Title: Protein levels in Chinese hamster CHO-K1 and CHL-YN antibody-producing cell lines and lung tissue (1 to 118 of 947)

CHL-YN is a fast-growing cell line isolated from Chinese hamster lung and developed as an alternative to Chinese hamster ovary (CHO) cells for producing therapeutic antibodies. IgG1-producing clones of CHO-K1 and CHL-YN were grown in chemically defined medium and harvested late in exponential growth. Lung tissue came from a young adult female Chinese hamster of the closed colony that gave rise to CHO cells, so it serves as a tissue reference for both lines. The proteins were compared by isobaric-tag (TMT) mass spectrometry.

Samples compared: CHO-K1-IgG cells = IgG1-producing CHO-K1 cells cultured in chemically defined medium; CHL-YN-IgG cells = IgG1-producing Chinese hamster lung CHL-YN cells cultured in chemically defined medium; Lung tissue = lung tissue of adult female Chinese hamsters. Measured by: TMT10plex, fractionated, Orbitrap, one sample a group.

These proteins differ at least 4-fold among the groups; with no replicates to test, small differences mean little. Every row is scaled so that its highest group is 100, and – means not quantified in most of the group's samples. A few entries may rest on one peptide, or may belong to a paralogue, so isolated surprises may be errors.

neuroblast differentiation-associated protein AHNAK isoform X20 (XP_035297877.1)	CHO-K1-IgG cells = 24, CHL-YN-IgG cells = 27, Lung tissue = 100
myosin-9 isoform X2 (XP_027259718.1)	CHO-K1-IgG cells = 24, CHL-YN-IgG cells = 23, Lung tissue = 100
moesin (XP_027287652.1)	CHO-K1-IgG cells = 10, CHL-YN-IgG cells = 11, Lung tissue = 100
vinculin isoform X2 (XP_027243318.1)	CHO-K1-IgG cells = 19, CHL-YN-IgG cells = 11, Lung tissue = 100
myosin-10 (ERE69435.1)	CHO-K1-IgG cells = 24, CHL-YN-IgG cells = 6, Lung tissue = 100
talin-1 isoform X2 (XP_027259031.1)	CHO-K1-IgG cells = 21, CHL-YN-IgG cells = 25, Lung tissue = 100
lamin isoform X2 (XP_027248930.1)	CHO-K1-IgG cells = 14, CHL-YN-IgG cells = 37, Lung tissue = 100
vimentin (XP_027261047.1)	CHO-K1-IgG cells = 13, CHL-YN-IgG cells = 22, Lung tissue = 100
peroxiredoxin-6 isoform X2 (XP_027273039.1)	CHO-K1-IgG cells = 11, CHL-YN-IgG cells = 9, Lung tissue = 100
collagen alpha-3(VI) chain-like protein (ERE81830.1)	CHO-K1-IgG cells = 5, CHL-YN-IgG cells = 5, Lung tissue = 100
alpha-1-macroglobulin-like protein (ERE67075.1)	CHO-K1-IgG cells = 7, CHL-YN-IgG cells = 7, Lung tissue = 100
caveolae-associated protein 2 (XP_027252670.1)	CHO-K1-IgG cells = 5, CHL-YN-IgG cells = 5, Lung tissue = 100
keratin, type II cytoskeletal 7 isoform X2 (XP_027252435.1)	CHO-K1-IgG cells = 3, CHL-YN-IgG cells = 4, Lung tissue = 100
hemoglobin subunit alpha-like protein (ERE68658.1)	CHO-K1-IgG cells = 3, CHL-YN-IgG cells = 3, Lung tissue = 100
caveolae-associated protein 1 isoform X3 (XP_035303261.1)	CHO-K1-IgG cells = 9, CHL-YN-IgG cells = 8, Lung tissue = 100
EH domain-containing protein 2 isoform X2 (XP_027286864.1)	CHO-K1-IgG cells = 5, CHL-YN-IgG cells = 7, Lung tissue = 100
keratin, type II cytoskeletal 8 (XP_035295112.1)	CHO-K1-IgG cells = 4, CHL-YN-IgG cells = 4, Lung tissue = 100
complement C4-A isoform X2 (XP_027244586.1)	CHO-K1-IgG cells = 6, CHL-YN-IgG cells = 6, Lung tissue = 100
methanethiol oxidase (XP_027249354.1)	CHO-K1-IgG cells = 8, CHL-YN-IgG cells = 16, Lung tissue = 100
indolethylamine N-methyltransferase (XP_027285491.1)	CHO-K1-IgG cells = 2, CHL-YN-IgG cells = 2, Lung tissue = 100
tubulin polymerization-promoting protein family member 3-like protein (ERE77168.1)	CHO-K1-IgG cells = 3, CHL-YN-IgG cells = 3, Lung tissue = 100
tryptophan--tRNA ligase, cytoplasmic (XP_027272196.1)	CHO-K1-IgG cells = 13, CHL-YN-IgG cells = 12, Lung tissue = 100
immunoglobulin lambda-like polypeptide 5-like protein (ERE73844.1)	CHO-K1-IgG cells = 4, CHL-YN-IgG cells = 4, Lung tissue = 100
dimethylaniline monooxygenase (XP_035313696.1)	CHO-K1-IgG cells = 5, CHL-YN-IgG cells = 5, Lung tissue = 100
EH domain-containing protein 4 isoform X2 (XP_027277936.1)	CHO-K1-IgG cells = 21, CHL-YN-IgG cells = 21, Lung tissue = 100
band 4.1-like protein 2 isoform X5 (XP_027258689.1)	CHO-K1-IgG cells = 30, CHL-YN-IgG cells = 18, Lung tissue = 100
T-cell receptor beta chain T17T-22-like protein (ERE66387.1)	CHO-K1-IgG cells = 5, CHL-YN-IgG cells = 5, Lung tissue = 100
annexin A5-like protein (ERE90918.1)	CHO-K1-IgG cells = 22, CHL-YN-IgG cells = 17, Lung tissue = 100
desmin isoform X1 (XP_027253097.1)	CHO-K1-IgG cells = 5, CHL-YN-IgG cells = 6, Lung tissue = 100
phosphoserine aminotransferase isoform X2 (XP_027262383.1)	CHO-K1-IgG cells = 28, CHL-YN-IgG cells = 100, Lung tissue = 18
carboxylesterase 1D isoform X1 (XP_027261403.1)	CHO-K1-IgG cells = 4, CHL-YN-IgG cells = 4, Lung tissue = 100
catenin alpha-1 (XP_027256542.1)	CHO-K1-IgG cells = 11, CHL-YN-IgG cells = 15, Lung tissue = 100
spectrin beta chain, erythrocytic (XP_035301615.1)	CHO-K1-IgG cells = 6, CHL-YN-IgG cells = 6, Lung tissue = 100
complement C3 (XP_027272591.1)	CHO-K1-IgG cells = 6, CHL-YN-IgG cells = 5, Lung tissue = 100
unconventional myosin-Ic isoform X1 (XP_003506759.1)	CHO-K1-IgG cells = 39, CHL-YN-IgG cells = 17, Lung tissue = 100
olfactory receptor 52Z1-like protein (ERE78771.1)	CHO-K1-IgG cells = 2, CHL-YN-IgG cells = 2, Lung tissue = 100
collagen alpha-1(VI) chain (XP_027250075.1)	CHO-K1-IgG cells = 6, CHL-YN-IgG cells = 6, Lung tissue = 100
carbonic anhydrase 2 isoform X2 (XP_027254535.1)	CHO-K1-IgG cells = 4, CHL-YN-IgG cells = 5, Lung tissue = 100
transgelin-like protein (ERE75223.1)	CHO-K1-IgG cells = 5, CHL-YN-IgG cells = 4, Lung tissue = 100
fibrinogen alpha chain-like protein (ERE89904.1)	CHO-K1-IgG cells = 5, CHL-YN-IgG cells = 5, Lung tissue = 100
advanced glycosylation end product-specific receptor isoform X1 (XP_027244560.1)	CHO-K1-IgG cells = 6, CHL-YN-IgG cells = 6, Lung tissue = 100
annexin A3 (XP_035308948.1)	CHO-K1-IgG cells = 5, CHL-YN-IgG cells = 5, Lung tissue = 100
xanthine dehydrogenase/oxidase-like protein (ERE67785.1)	CHO-K1-IgG cells = 17, CHL-YN-IgG cells = 50, Lung tissue = 100
annexin A4 (XP_027284409.1)	CHO-K1-IgG cells = 21, CHL-YN-IgG cells = 9, Lung tissue = 100
apolipoprotein E (XP_027289571.1)	CHO-K1-IgG cells = 5, CHL-YN-IgG cells = 5, Lung tissue = 100
Histone H3 (EGV94774.1)	CHO-K1-IgG cells = 8, CHL-YN-IgG cells = 6, Lung tissue = 100
tensin-3 (ERE86633.1)	CHO-K1-IgG cells = 10, CHL-YN-IgG cells = 10, Lung tissue = 100
nucleophosmin-like protein (ERE69513.1)	CHO-K1-IgG cells = 41, CHL-YN-IgG cells = 100, Lung tissue = 21
microtubule-actin cross-linking factor 1 isoform X10 (XP_035295530.1)	CHO-K1-IgG cells = 33, CHL-YN-IgG cells = 23, Lung tissue = 100
chloride intracellular channel protein 5 isoform X2 (XP_027243240.1)	CHO-K1-IgG cells = 3, CHL-YN-IgG cells = 3, Lung tissue = 100
EH domain-containing protein 1 isoform X1 (XP_035317249.1)	CHO-K1-IgG cells = 25, CHL-YN-IgG cells = 16, Lung tissue = 100
dihydropyrimidinase-related protein 2 isoform X3 (XP_035308171.1)	CHO-K1-IgG cells = 17, CHL-YN-IgG cells = 12, Lung tissue = 100
cytoskeleton-associated protein 4 isoform X1 (XP_035316271.1)	CHO-K1-IgG cells = 100, CHL-YN-IgG cells = 12, Lung tissue = 36
LIM and calponin homology domains-containing protein 1 isoform X2 (XP_035308646.1)	CHO-K1-IgG cells = 5, CHL-YN-IgG cells = 5, Lung tissue = 100
fibronectin isoform X4 (XP_027252960.1)	CHO-K1-IgG cells = 5, CHL-YN-IgG cells = 5, Lung tissue = 100
zinc finger CCCH domain-containing protein 13 (ERE87338.1)	CHO-K1-IgG cells = 4, CHL-YN-IgG cells = 4, Lung tissue = 100
ladinin-1-like protein (ERE74330.1)	CHO-K1-IgG cells = 4, CHL-YN-IgG cells = 4, Lung tissue = 100
myosin light chain kinase, smooth muscle isoform X1 (XP_035300480.1)	CHO-K1-IgG cells = 6, CHL-YN-IgG cells = 6, Lung tissue = 100
NAD(P) transhydrogenase (ERE85061.1)	CHO-K1-IgG cells = 50, CHL-YN-IgG cells = 12, Lung tissue = 100
aldo-keto reductase family 1 member C15 (XP_027260900.1)	CHO-K1-IgG cells = 5, CHL-YN-IgG cells = 5, Lung tissue = 100
ceruloplasmin (ERE87999.1)	CHO-K1-IgG cells = 3, CHL-YN-IgG cells = 4, Lung tissue = 100
band 3 anion transport protein (XP_035304075.1)	CHO-K1-IgG cells = 4, CHL-YN-IgG cells = 4, Lung tissue = 100
troponin I, cardiac muscle (XP_027286507.1)	CHO-K1-IgG cells = 3, CHL-YN-IgG cells = 3, Lung tissue = 100
retinal dehydrogenase 1 (XP_027262344.1)	CHO-K1-IgG cells = 3, CHL-YN-IgG cells = 3, Lung tissue = 100
fetuin-B-like protein (ERE75404.1)	CHO-K1-IgG cells = 4, CHL-YN-IgG cells = 4, Lung tissue = 100
caveolin-1 isoform X3 (XP_027245739.1)	CHO-K1-IgG cells = 14, CHL-YN-IgG cells = 6, Lung tissue = 100
basement membrane-specific heparan sulfate proteoglycan core protein isoform X2 (XP_027255561.1)	CHO-K1-IgG cells = 25, CHL-YN-IgG cells = 18, Lung tissue = 100
histone H1.0 (XP_027259780.1)	CHO-K1-IgG cells = 12, CHL-YN-IgG cells = 13, Lung tissue = 100
laminin subunit gamma-1 isoform X1 (XP_003502901.2)	CHO-K1-IgG cells = 15, CHL-YN-IgG cells = 12, Lung tissue = 100
laminin subunit beta-2 isoform X1 (XP_027270369.1)	CHO-K1-IgG cells = 9, CHL-YN-IgG cells = 8, Lung tissue = 100
alpha-1B-glycoprotein isoform X2 (XP_035305561.1)	CHO-K1-IgG cells = 11, CHL-YN-IgG cells = 10, Lung tissue = 100
integrin-linked protein kinase (NP_001233743.1)	CHO-K1-IgG cells = 26, CHL-YN-IgG cells = 22, Lung tissue = 100
glucokinase-like protein (ERE90381.1)	CHO-K1-IgG cells = 7, CHL-YN-IgG cells = 5, Lung tissue = 100
carbonic anhydrase 1-like protein, partial (ERE84198.1)	CHO-K1-IgG cells = 6, CHL-YN-IgG cells = 6, Lung tissue = 100
thioredoxin reductase 1 (ERE88878.1)	CHO-K1-IgG cells = 100, CHL-YN-IgG cells = 23, Lung tissue = 30
collagen alpha-2(VI) chain isoform 1 (ERE88054.1)	CHO-K1-IgG cells = 5, CHL-YN-IgG cells = 6, Lung tissue = 100
bisphosphoglycerate mutase (XP_027247224.1)	CHO-K1-IgG cells = 8, CHL-YN-IgG cells = 7, Lung tissue = 100
apolipoprotein A-I (XP_035300391.1)	CHO-K1-IgG cells = 7, CHL-YN-IgG cells = 6, Lung tissue = 100
periostin isoform X1 (XP_027250758.1)	CHO-K1-IgG cells = 5, CHL-YN-IgG cells = 6, Lung tissue = 100
cytochrome P450 4B1-like protein (ERE83190.1)	CHO-K1-IgG cells = 6, CHL-YN-IgG cells = 5, Lung tissue = 100
collagen alpha-5(VI) chain isoform X1 (XP_035298066.1)	CHO-K1-IgG cells = 5, CHL-YN-IgG cells = 5, Lung tissue = 100
lamin-B2 isoform X2 (XP_027275097.1)	CHO-K1-IgG cells = 19, CHL-YN-IgG cells = 36, Lung tissue = 100
hexokinase-1 (XP_003499940.1)	CHO-K1-IgG cells = 43, CHL-YN-IgG cells = 8, Lung tissue = 100
alpha-parvin isoform X1 (XP_003507165.2)	CHO-K1-IgG cells = 16, CHL-YN-IgG cells = 14, Lung tissue = 100
Calycin-like containing protein (ERE81730.1)	CHO-K1-IgG cells = 8, CHL-YN-IgG cells = 100, Lung tissue = 19
inter-alpha-trypsin inhibitor heavy chain H3-like protein (ERE91861.1)	CHO-K1-IgG cells = 7, CHL-YN-IgG cells = 7, Lung tissue = 100
calponin-1 (XP_027267409.1)	CHO-K1-IgG cells = 6, CHL-YN-IgG cells = 6, Lung tissue = 100
SEC14-like protein 3 (ERE88668.1)	CHO-K1-IgG cells = 7, CHL-YN-IgG cells = 7, Lung tissue = 100
plasminogen (XP_003503110.3)	CHO-K1-IgG cells = 4, CHL-YN-IgG cells = 5, Lung tissue = 100
myosin-6 isoform X3 (XP_035308409.1)	CHO-K1-IgG cells = 2, CHL-YN-IgG cells = 2, Lung tissue = 100
creatine kinase M-type (XP_035305438.1)	CHO-K1-IgG cells = 5, CHL-YN-IgG cells = 6, Lung tissue = 100
putative fermitin family-like protein (ERE92582.1)	CHO-K1-IgG cells = 30, CHL-YN-IgG cells = 14, Lung tissue = 100
inter-alpha-trypsin inhibitor heavy chain H2 (XP_027260937.1)	CHO-K1-IgG cells = 5, CHL-YN-IgG cells = 5, Lung tissue = 100
immunoglobulin lambda-1 light chain isoform X2 (XP_027268900.2)	CHO-K1-IgG cells = 6, CHL-YN-IgG cells = 6, Lung tissue = 100
synemin isoform X2 (XP_027263921.1)	CHO-K1-IgG cells = 9, CHL-YN-IgG cells = 9, Lung tissue = 100
decorin-like protein (ERE89590.1)	CHO-K1-IgG cells = 10, CHL-YN-IgG cells = 10, Lung tissue = 100
fatty acid-binding protein, adipocyte (XP_027254565.1)	CHO-K1-IgG cells = 37, CHL-YN-IgG cells = 100, Lung tissue = 23
leukocyte elastase inhibitor (XP_027265089.1)	CHO-K1-IgG cells = 100, CHL-YN-IgG cells = 10, Lung tissue = 40
keratin, type I cytoskeletal 19 (XP_027283974.1)	CHO-K1-IgG cells = 6, CHL-YN-IgG cells = 7, Lung tissue = 100
UDP-glucose 6-dehydrogenase isoform X4 (XP_027246555.1)	CHO-K1-IgG cells = 100, CHL-YN-IgG cells = 24, Lung tissue = 27
heat shock protein 12B (ERE69762.1)	CHO-K1-IgG cells = 5, CHL-YN-IgG cells = 6, Lung tissue = 100
afadin isoform X11 (XP_027256954.1)	CHO-K1-IgG cells = 28, CHL-YN-IgG cells = 17, Lung tissue = 100
rho GDP-dissociation inhibitor 2 (XP_035304766.1)	CHO-K1-IgG cells = 5, CHL-YN-IgG cells = 5, Lung tissue = 100
eosinophil peroxidase, partial (ERE68006.1)	CHO-K1-IgG cells = 5, CHL-YN-IgG cells = 5, Lung tissue = 100
protein S100-A8 (XP_027249185.1)	CHO-K1-IgG cells = 6, CHL-YN-IgG cells = 7, Lung tissue = 100
myosin-Ib-like protein (ERE85776.1)	CHO-K1-IgG cells = 6, CHL-YN-IgG cells = 6, Lung tissue = 100
ubiquitin-associated and SH3 domain-containing protein B isoform X3 (XP_027267674.1)	CHO-K1-IgG cells = 100, CHL-YN-IgG cells = 18, Lung tissue = 22
methyltransferase-like protein 7A (XP_027252376.1)	CHO-K1-IgG cells = 8, CHL-YN-IgG cells = 6, Lung tissue = 100
alpha-actinin-2 isoform X1 (XP_007646372.1)	CHO-K1-IgG cells = 7, CHL-YN-IgG cells = 7, Lung tissue = 100
Plastin-3 (PLS3)	CHO-K1-IgG cells = 90, CHL-YN-IgG cells = 22, Lung tissue = 100
cytochrome P450 2B1 isoform X2 (XP_027286205.1)	CHO-K1-IgG cells = 5, CHL-YN-IgG cells = 7, Lung tissue = 100
basal cell adhesion molecule isoform X2 (XP_035305458.1)	CHO-K1-IgG cells = 7, CHL-YN-IgG cells = 8, Lung tissue = 100
high mobility group nucleosome-binding domain-containing protein 5 isoform X1 (XP_003509242.1)	CHO-K1-IgG cells = 100, CHL-YN-IgG cells = 22, Lung tissue = 28
Roquin (EGV93293.1)	CHO-K1-IgG cells = 6, CHL-YN-IgG cells = 6, Lung tissue = 100
Junction plakoglobin (EGW08022.1)	CHO-K1-IgG cells = 9, CHL-YN-IgG cells = 10, Lung tissue = 100
Aldose reductase-related protein 2 (AKR1B8)	CHO-K1-IgG cells = 100, CHL-YN-IgG cells = 10, Lung tissue = 17
Vinexin, partial (EGV91966.1)	CHO-K1-IgG cells = 11, CHL-YN-IgG cells = 8, Lung tissue = 100
fibrinogen beta chain isoform X1 (XP_027248748.1)	CHO-K1-IgG cells = 5, CHL-YN-IgG cells = 6, Lung tissue = 100

Many proteins highest in lung are structural, adhesion and caveolar proteins typical of lung tissue, such as AHNAK, myosin-9, vinculin, talin-1, caveolae-associated proteins and EH domain-containing proteins, along with epithelial keratins 7 and 8 and the long palate, lung and nasal epithelium protein. Hemoglobin alpha, complement C4, alpha-1-macroglobulin and murinoglobulin also peak in lung, which suggests that the tissue still held blood and plasma. Phosphoserine aminotransferase, an enzyme of serine synthesis, is highest in CHL-YN cells, but tissue and cultured lines differ in many respects beyond their organ of origin.